## Horse superficial digital flexor tendon interfascicular matrix from foetal life to two years

The interfascicular matrix is the softer, more cellular, mostly non-collagenous tissue that binds the collagen fascicles of a tendon and lets them slide past one another. It was laser-captured from the equine superficial digital flexor tendon at five stages: mid-to-late gestation foetuses, newborns that had not yet borne weight, foals up to one month, foals of three to six months, and horses of one to two years. Protein levels come from spectral counts normalised for the area captured and the volume loaded.

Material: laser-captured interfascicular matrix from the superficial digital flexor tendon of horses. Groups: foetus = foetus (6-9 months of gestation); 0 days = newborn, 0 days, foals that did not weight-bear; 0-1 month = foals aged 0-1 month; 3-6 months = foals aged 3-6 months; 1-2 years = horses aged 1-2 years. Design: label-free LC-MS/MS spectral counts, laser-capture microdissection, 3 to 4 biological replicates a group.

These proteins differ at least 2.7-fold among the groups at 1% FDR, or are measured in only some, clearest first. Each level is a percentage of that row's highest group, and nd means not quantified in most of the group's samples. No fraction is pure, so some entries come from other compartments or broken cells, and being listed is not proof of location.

Cartilage oligomeric matrix protein (COMP): foetus = 3, 0 days = 36, 0-1 month = 12, 3-6 months = 16, 1-2 years = 100; Myosin-10 (MYH10): foetus = 100, 0 days = 9, 0-1 month = 11, 3-6 months = nd, 1-2 years = nd; Proline and arginine rich end leucine rich repeat protein (PRELP): foetus = 7, 0 days = 66, 0-1 month = 73, 3-6 months = 71, 1-2 years = 100; Laminin subunit beta 2 (LAMB2): foetus = 18, 0 days = 58, 0-1 month = 92, 3-6 months = 93, 1-2 years = 100; Protein disulfide-isomerase (P4HB): foetus = 100, 0 days = 16, 0-1 month = 36, 3-6 months = 16, 1-2 years = 13.

Cartilage oligomeric matrix protein and PRELP are highest at one to two years, and laminin beta-2 climbs steadily from the foetal stage onward. This fits a matrix that keeps building up after the tendon starts bearing weight. Non-muscle myosin IIB (MYH10) and protein disulfide-isomerase, a subunit of the prolyl 4-hydroxylase that modifies new collagen, peak in the foetus, consistent with active cell remodelling and collagen synthesis before birth; MYH10 was not detected after the first month.